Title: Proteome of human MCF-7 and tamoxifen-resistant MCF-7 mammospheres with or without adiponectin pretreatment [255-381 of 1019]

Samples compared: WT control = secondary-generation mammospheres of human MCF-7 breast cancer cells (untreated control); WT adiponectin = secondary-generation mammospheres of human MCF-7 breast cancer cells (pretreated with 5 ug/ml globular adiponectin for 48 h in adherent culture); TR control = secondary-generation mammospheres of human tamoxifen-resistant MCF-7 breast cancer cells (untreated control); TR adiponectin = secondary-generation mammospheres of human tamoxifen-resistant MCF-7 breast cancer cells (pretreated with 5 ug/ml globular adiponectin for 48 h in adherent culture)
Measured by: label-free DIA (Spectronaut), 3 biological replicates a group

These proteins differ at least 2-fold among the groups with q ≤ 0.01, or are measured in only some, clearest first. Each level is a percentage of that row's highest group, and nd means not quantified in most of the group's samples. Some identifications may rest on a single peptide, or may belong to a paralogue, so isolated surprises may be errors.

Alanine aminotransferase 2 (GPT2) [Q8TD30]: WT control = 26, WT adiponectin = 23, TR control = 97, TR adiponectin = 100; Bifunctional epoxide hydrolase 2 (EPHX2) [P34913]: WT control = 74, WT adiponectin = 100, TR control = 20, TR adiponectin = 30; Endonuclease/exonuclease/phosphatase family domain-containing protein 1 (EEPD1) [Q7L9B9]: WT control = 100, WT adiponectin = 83, TR control = 28, TR adiponectin = 16; Matrix-remodeling-associated protein 7 (MXRA7) [P84157]: WT control = 94, WT adiponectin = 100, TR control = 10, TR adiponectin = 24; 2-oxoglutarate dehydrogenase-like, mitochondrial (OGDHL) [Q9ULD0]: WT control = 100, WT adiponectin = 76, TR control = 35, TR adiponectin = 14; Alpha-parvin (PARVA) [Q9NVD7]: WT control = 21, WT adiponectin = 15, TR control = 100, TR adiponectin = 98; RalBP1-associated Eps domain-containing protein 2 (REPS2) [Q8NFH8]: WT control = 94, WT adiponectin = 100, TR control = 24, TR adiponectin = 33; Apolipoprotein E (APOE) [P02649]: WT control = 100, WT adiponectin = 81, TR control = 31, TR adiponectin = 27; Retinoblastoma-like protein 1 (RBL1) [P28749]: WT control = 12, WT adiponectin = 14, TR control = 91, TR adiponectin = 100; Heat shock protein 105 kDa (HSPH1) [Q92598]: WT control = 46, WT adiponectin = 39, TR control = 99, TR adiponectin = 100; Flap endonuclease 1 (FEN1) [P39748]: WT control = 8, WT adiponectin = 18, TR control = 100, TR adiponectin = 40; Collagen alpha-1(XIV) chain (COL14A1) [Q05707]: WT control = 70, WT adiponectin = 100, TR control = 31, TR adiponectin = 33; UPF0415 protein C7orf25 (C7orf25) [Q9BPX7]: WT control = 98, WT adiponectin = 100, TR control = 29, TR adiponectin = 24; Myelin protein zero-like protein 2 (MPZL2) [O60487]: WT control = 27, WT adiponectin = 31, TR control = 100, TR adiponectin = 87; SCARB1 protein (SCARB1) [B7ZKQ9]: WT control = 11, WT adiponectin = 17, TR control = 99, TR adiponectin = 100; Cyclin-dependent kinases regulatory subunit 2 (CKS2) [P33552]: WT control = 39, WT adiponectin = 35, TR control = 92, TR adiponectin = 100; Beta-hexosaminidase subunit alpha (HEXA) [P06865]: WT control = 6, WT adiponectin = 23, TR control = 100, TR adiponectin = 84; Na(+)/H(+) exchange regulatory cofactor NHE-RF1 (NHERF1) [O14745]: WT control = 100, WT adiponectin = 94, TR control = 41, TR adiponectin = 43; ATP-binding cassette sub-family D member 3 (ABCD3) [P28288]: WT control = 100, WT adiponectin = 97, TR control = 37, TR adiponectin = 42; Protein HTATIP2 (HTATIP2) [Q9BUP3]: WT control = 100, WT adiponectin = 100, TR control = 36, TR adiponectin = 34; Scaffold protein ILK (ILK) [Q13418]: WT control = 42, WT adiponectin = 40, TR control = 100, TR adiponectin = 99; Ubiquitin-conjugating enzyme E2 L3 (UBE2L3) [P68036]: WT control = 37, WT adiponectin = 26, TR control = 98, TR adiponectin = 100.
Calcium-binding and coiled-coil domain-containing protein 2 (CALCOCO2) [Q13137]: WT control = 100, WT adiponectin = 95, TR control = 26, TR adiponectin = 26; Proline-serine-threonine phosphatase-interacting protein 2 (PSTPIP2) [Q9H939]: WT control = 97, WT adiponectin = 100, TR control = 26, TR adiponectin = 30; Cytochrome P450 1A1 (CYP1A1) [P04798]: WT control = 72, WT adiponectin = 100, TR control = 9, TR adiponectin = 26; Apoptosis regulator Bcl-2 (BCL2) [P10415]: WT control = 100, WT adiponectin = 89, TR control = 25, TR adiponectin = 23; Cdc42 effector protein 5 (CDC42EP5) [Q6NZY7]: WT control = 12, WT adiponectin = 11, TR control = 100, TR adiponectin = 97; Protein-glutamine gamma-glutamyltransferase 2 (TGM2) [P21980]: WT control = 16, WT adiponectin = 13, TR control = 100, TR adiponectin = 88; RNA-binding protein 3 (RBM3) [P98179]: WT control = 35, WT adiponectin = 31, TR control = 100, TR adiponectin = 95; Adenylate cyclase type 5 (ADCY5) [O95622]: WT control = 25, WT adiponectin = 35, TR control = 100, TR adiponectin = 84; Tetratricopeptide repeat protein 39B (TTC39B) [Q5VTQ0]: WT control = 25, WT adiponectin = 28, TR control = 78, TR adiponectin = 100; BTB/POZ domain-containing protein KCTD7 (KCTD7) [Q96MP8]: WT control = 100, WT adiponectin = 84, TR control = 37, TR adiponectin = 14; NFU1 iron-sulfur cluster scaffold homolog, mitochondrial (NFU1) [Q9UMS0]: WT control = 41, WT adiponectin = 38, TR control = 100, TR adiponectin = 98; Ras-related and estrogen-regulated growth inhibitor (RERG) [Q96A58]: WT control = 61, WT adiponectin = 100, TR control = 7, TR adiponectin = 20; SRSF protein kinase 2 (SRPK2) [P78362]: WT control = 98, WT adiponectin = 100, TR control = 37, TR adiponectin = 38; Calcium-responsive transactivator (SS18L1) [O75177]: WT control = 100, WT adiponectin = 91, TR control = 29, TR adiponectin = 14; Leucine-rich repeat and calponin homology domain-containing protein 1 (LRCH1) [Q9Y2L9]: WT control = 22, WT adiponectin = 19, TR control = 84, TR adiponectin = 100; FYVE, RhoGEF and PH domain-containing protein 4 (FGD4) [F8VWL3]: WT control = 100, WT adiponectin = 91, TR control = 14, TR adiponectin = 29; Inositol polyphosphate 5-phosphatase OCRL (OCRL) [Q01968]: WT control = 42, WT adiponectin = 39, TR control = 100, TR adiponectin = 100; SID1 transmembrane family member 1 (SIDT1) [Q9NXL6]: WT control = 24, WT adiponectin = 31, TR control = 100, TR adiponectin = 94; Golgi membrane protein 1 (GOLM1) [Q8NBJ4]: WT control = 24, WT adiponectin = 24, TR control = 100, TR adiponectin = 90; Cullin-associated NEDD8-dissociated protein 2 (CAND2) [O75155]: WT control = 11, WT adiponectin = 21, TR control = 98, TR adiponectin = 100; Immediate early response 3-interacting protein 1 (IER3IP1) [Q9Y5U9]: WT control = 38, WT adiponectin = 41, TR control = 69, TR adiponectin = 100; ADP/ATP translocase 2 (SLC25A5) [P05141]: WT control = 40, WT adiponectin = 40, TR control = 95, TR adiponectin = 100.
Polyribonucleotide nucleotidyltransferase 1, mitochondrial (PNPT1) [Q8TCS8]: WT control = 44, WT adiponectin = 43, TR control = 100, TR adiponectin = 96; Atlastin-1 (ATL1) [Q8WXF7]: WT control = 17, WT adiponectin = 12, TR control = 87, TR adiponectin = 100; Guanine nucleotide-binding protein G(I)/G(S)/G(O) subunit gamma-13 (GNG13) [Q9P2W3]: WT control = 100, WT adiponectin = 86, TR control = 19, TR adiponectin = 18; Mitochondrial 10-formyltetrahydrofolate dehydrogenase (ALDH1L2) [Q3SY69]: WT control = 24, WT adiponectin = 25, TR control = 100, TR adiponectin = 98; Rho guanine nucleotide exchange factor TIAM1 (TIAM1) [Q13009]: WT control = 15, WT adiponectin = 19, TR control = 98, TR adiponectin = 100; Centromere-associated protein E (CENPE) [Q02224]: WT control = 21, WT adiponectin = 23, TR control = 91, TR adiponectin = 100; Sestrin-2 (SESN2) [P58004]: WT control = 17, WT adiponectin = 31, TR control = 97, TR adiponectin = 100; Disabled homolog 2-interacting protein (DAB2IP) [Q5VWQ8]: WT control = 27, WT adiponectin = 21, TR control = 100, TR adiponectin = 100; Disks large homolog 3 (DLG3) [Q92796]: WT control = 100, WT adiponectin = 99, TR control = 43, TR adiponectin = 41; Lactadherin (MFGE8) [Q08431]: WT control = 29, WT adiponectin = 9, TR control = 100, TR adiponectin = 81; Ribosome biogenesis protein BOP1 (BOP1) [Q14137]: WT control = 39, WT adiponectin = 40, TR control = 100, TR adiponectin = 93; EH domain-binding protein 1-like protein 1 (EHBP1L1) [Q8N3D4]: WT control = 93, WT adiponectin = 100, TR control = 33, TR adiponectin = 28; E3 ubiquitin-protein ligase SIAH2 (SIAH2) [O43255]: WT control = 100, WT adiponectin = 98, TR control = 16, TR adiponectin = 21; L-xylulose reductase (DCXR) [Q7Z4W1]: WT control = 29, WT adiponectin = 100, TR control = 8, TR adiponectin = 10; Fatty-acid amide hydrolase 1 (FAAH) [O00519]: WT control = 98, WT adiponectin = 100, TR control = 44, TR adiponectin = 38; MYND-type zinc finger-containing chromatin reader ZMYND8 (ZMYND8) [Q9ULU4]: WT control = 21, WT adiponectin = 16, TR control = 100, TR adiponectin = 86; Sideroflexin-3 (SFXN3) [Q9BWM7]: WT control = 99, WT adiponectin = 100, TR control = 47, TR adiponectin = 41; Unconventional myosin-Ic (MYO1C) [F5H6E2]: WT control = 100, WT adiponectin = 88, TR control = 25, TR adiponectin = 32; GPI inositol-deacylase (PGAP1) [Q75T13]: WT control = 87, WT adiponectin = 100, TR control = 27, TR adiponectin = 13; Coiled-coil domain-containing protein 137 (CCDC137) [Q6PK04]: WT control = 10, WT adiponectin = 10, TR control = 76, TR adiponectin = 100; Cyclin-dependent kinase 5 (CDK5) [Q00535]: WT control = 100, WT adiponectin = 94, TR control = 42, TR adiponectin = 41; Receptor-type tyrosine-protein phosphatase epsilon (PTPRE) [P23469]: WT control = 23, WT adiponectin = 20, TR control = 100, TR adiponectin = 75.
Metalloreductase STEAP3 (STEAP3) [Q658P3]: WT control = 23, WT adiponectin = 9, TR control = 100, TR adiponectin = 92; Mitogen-activated protein kinase kinase kinase 5 (MAP3K5) [Q99683]: WT control = 33, WT adiponectin = 28, TR control = 100, TR adiponectin = 86; Peroxidasin homolog (PXDN) [Q92626]: WT control = 40, WT adiponectin = 30, TR control = 100, TR adiponectin = 95; O-phosphoseryl-tRNA(Sec) selenium transferase (SEPSECS) [Q9HD40]: WT control = 82, WT adiponectin = 100, TR control = 21, TR adiponectin = 37; Unconventional myosin-Ib (MYO1B) [O43795]: WT control = 44, WT adiponectin = 49, TR control = 100, TR adiponectin = 94; Phosphatidylinositol transfer protein beta isoform (PITPNB) [P48739]: WT control = 40, WT adiponectin = 38, TR control = 100, TR adiponectin = 88; Propionyl-CoA carboxylase alpha chain, mitochondrial (PCCA) [P05165]: WT control = 94, WT adiponectin = 100, TR control = 29, TR adiponectin = 26; Bromodomain adjacent to zinc finger domain protein 2A (BAZ2A) [Q9UIF9]: WT control = 100, WT adiponectin = 92, TR control = 29, TR adiponectin = 25; Hexokinase-2 (HK2) [P52789]: WT control = 36, WT adiponectin = 29, TR control = 87, TR adiponectin = 100; Cell growth-regulating nucleolar protein (LYAR) [Q9NX58]: WT control = 38, WT adiponectin = 34, TR control = 100, TR adiponectin = 83; NTF2-related export protein 2 (NXT2) [Q9NPJ8]: WT control = 10, WT adiponectin = 18, TR control = 71, TR adiponectin = 100; Adrenocortical dysplasia protein homolog (ACD) [Q96AP0]: WT control = 30, WT adiponectin = 28, TR control = 100, TR adiponectin = 87; CMP-N-acetylneuraminate-beta-galactosamide-alpha-2,3-sialyltransferase 1 (ST3GAL1) [Q11201]: WT control = 28, WT adiponectin = 33, TR control = 99, TR adiponectin = 100; Receptor expression-enhancing protein 6 (REEP6) [Q96HR9]: WT control = 85, WT adiponectin = 100, TR control = 25, TR adiponectin = 27; Protein S100-A14 (S100A14) [Q9HCY8]: WT control = 100, WT adiponectin = 89, TR control = 46, TR adiponectin = 45; Protein CDV3 homolog (CDV3) [Q9UKY7]: WT control = 35, WT adiponectin = 29, TR control = 100, TR adiponectin = 80; BAG family molecular chaperone regulator 3 (BAG3) [O95817]: WT control = 100, WT adiponectin = 98, TR control = 50, TR adiponectin = 45; Inositol-trisphosphate 3-kinase C (ITPKC) [Q96DU7]: WT control = 15, WT adiponectin = 35, TR control = 77, TR adiponectin = 100; ADP-ribosylation factor-like protein 8A (ARL8A) [Q96BM9]: WT control = 12, WT adiponectin = 13, TR control = 70, TR adiponectin = 100; Ribosome biogenesis protein WDR12 (WDR12) [Q9GZL7]: WT control = 42, WT adiponectin = 45, TR control = 100, TR adiponectin = 94; Angiomotin-like protein 1 (AMOTL1) [Q8IY63]: WT control = 90, WT adiponectin = 100, TR control = 21, TR adiponectin = 14; Cytoplasmic tRNA 2-thiolation protein 2 (CTU2) [Q2VPK5]: WT control = 38, WT adiponectin = 40, TR control = 100, TR adiponectin = 91.
Arf-GAP domain and FG repeat-containing protein 2 (AGFG2) [O95081]: WT control = 94, WT adiponectin = 100, TR control = 33, TR adiponectin = 38; Tetratricopeptide repeat protein 33 (TTC33) [Q6PID6]: WT control = 64, WT adiponectin = 100, TR control = 11, TR adiponectin = 18; Adenylyl cyclase-associated protein 2 (CAP2) [P40123]: WT control = 23, WT adiponectin = 53, TR control = 71, TR adiponectin = 100; Podocalyxin (PODXL) [O00592]: WT control = 100, WT adiponectin = 98, TR control = 47, TR adiponectin = 43; Immunoglobulin-binding protein 1 (IGBP1) [P78318]: WT control = 100, WT adiponectin = 95, TR control = 47, TR adiponectin = 44; Small integral membrane protein 1 (SMIM1) [B2RUZ4]: WT control = 100, WT adiponectin = 81, TR control = 35, TR adiponectin = 36; Poly [ADP-ribose] polymerase 1 (PARP1) [P09874]: WT control = 38, WT adiponectin = 44, TR control = 97, TR adiponectin = 100; tRNA (32-2'-O)-methyltransferase regulator THADA (THADA) [Q6YHU6]: WT control = 28, WT adiponectin = 23, TR control = 79, TR adiponectin = 100; Synaptosomal-associated protein 29 (SNAP29) [O95721]: WT control = 100, WT adiponectin = 94, TR control = 46, TR adiponectin = 43; Beta-1,4-galactosyltransferase 1 (B4GALT1) [P15291]: WT control = 100, WT adiponectin = 98, TR control = 45, TR adiponectin = 23; Probable D-lactate dehydrogenase, mitochondrial (LDHD) [Q86WU2]: WT control = 90, WT adiponectin = 100, TR control = 33, TR adiponectin = 29; AP-4 complex accessory subunit Tepsin (TEPSIN) [Q96N21]: WT control = 90, WT adiponectin = 100, TR control = 65, TR adiponectin = 23; Fructosamine-3-kinase (FN3K) [Q9H479]: WT control = 86, WT adiponectin = 100, TR control = 47, TR adiponectin = 35; Nucleotide sugar transporter SLC35B4 (SLC35B4) [Q969S0]: WT control = 28, WT adiponectin = 12, TR control = 100, TR adiponectin = 78; Serine beta-lactamase-like protein LACTB, mitochondrial (LACTB) [P83111]: WT control = 43, WT adiponectin = 41, TR control = 100, TR adiponectin = 77; SH3 domain-containing protein 19 (SH3D19) [Q5HYK7]: WT control = 96, WT adiponectin = 100, TR control = 35, TR adiponectin = 26; ATP-dependent DNA helicase Q4 (RECQL4) [O94761]: WT control = 19, WT adiponectin = 36, TR control = 98, TR adiponectin = 100; Dual specificity protein phosphatase 3 (DUSP3) [P51452]: WT control = 94, WT adiponectin = 100, TR control = 34, TR adiponectin = 30; ADP-ribosylation factor-related protein 1 (ARFRP1) [Q13795]: WT control = 100, WT adiponectin = 95, TR control = 45, TR adiponectin = 39; Coronin-1A (CORO1A) [P31146]: WT control = 49, WT adiponectin = 43, TR control = 92, TR adiponectin = 100; Zinc finger protein 512B (ZNF512B) [Q96KM6]: WT control = 100, WT adiponectin = 100, TR control = 43, TR adiponectin = 42; 11-beta-hydroxysteroid dehydrogenase type 2 (HSD11B2) [P80365]: WT control = 16, WT adiponectin = 26, TR control = 69, TR adiponectin = 100.
Phosphatidylinositol 3,4,5-trisphosphate-dependent Rac exchanger 1 protein (PREX1) [Q8TCU6]: WT control = 96, WT adiponectin = 100, TR control = 53, TR adiponectin = 46; Neuron navigator 1 (NAV1) [Q8NEY1]: WT control = 100, WT adiponectin = 97, TR control = 33, TR adiponectin = 38; Riboflavin kinase (RFK) [Q969G6]: WT control = 19, WT adiponectin = 16, TR control = 100, TR adiponectin = 98; Dual specificity mitogen-activated protein kinase kinase 7 (MAP2K7) [O14733]: WT control = 100, WT adiponectin = 97, TR control = 30, TR adiponectin = 37; Hypoxanthine-guanine phosphoribosyltransferase (HPRT1) [P00492]: WT control = 48, WT adiponectin = 46, TR control = 100, TR adiponectin = 96; Methyl-CpG-binding protein 2 (MECP2) [P51608]: WT control = 95, WT adiponectin = 100, TR control = 33, TR adiponectin = 30; Sodium- and chloride-dependent neutral and basic amino acid transporter B(0+) (SLC6A14) [Q9UN76]: WT control = 16, WT adiponectin = 19, TR control = 100, TR adiponectin = 99; Ribosomal protein eL22-like (RPL22L1) [Q6P5R6]: WT control = 37, WT adiponectin = 34, TR control = 100, TR adiponectin = 87; Bcl-2-like protein 12 (BCL2L12) [Q9HB09]: WT control = 27, WT adiponectin = 16, TR control = 100, TR adiponectin = 85; BCAS3 microtubule associated cell migration factor (BCAS3) [Q9H6U6]: WT control = 93, WT adiponectin = 100, TR control = 35, TR adiponectin = 23; LysM and putative peptidoglycan-binding domain-containing protein 2 (LYSMD2) [Q8IV50]: WT control = 44, WT adiponectin = 46, TR control = 100, TR adiponectin = 99; Islet cell autoantigen 1 (ICA1) [Q05084]: WT control = 100, WT adiponectin = 96, TR control = 36, TR adiponectin = 31; Taperin (TPRN) [Q4KMQ1]: WT control = 95, WT adiponectin = 100, TR control = 32, TR adiponectin = 32; Solute carrier family 12 member 9 (SLC12A9) [Q9BXP2]: WT control = 100, WT adiponectin = 91, TR control = 44, TR adiponectin = 37; Ribosomal protein S6 kinase alpha-4 (RPS6KA4) [O75676]: WT control = 43, WT adiponectin = 42, TR control = 100, TR adiponectin = 98; ATPase family AAA domain-containing protein 3B (ATAD3B) [Q5T9A4]: WT control = 100, WT adiponectin = 14, TR control = 66, TR adiponectin = 72; Centrin-2 (CETN2) [P41208]: WT control = 100, WT adiponectin = 78, TR control = 46, TR adiponectin = 40.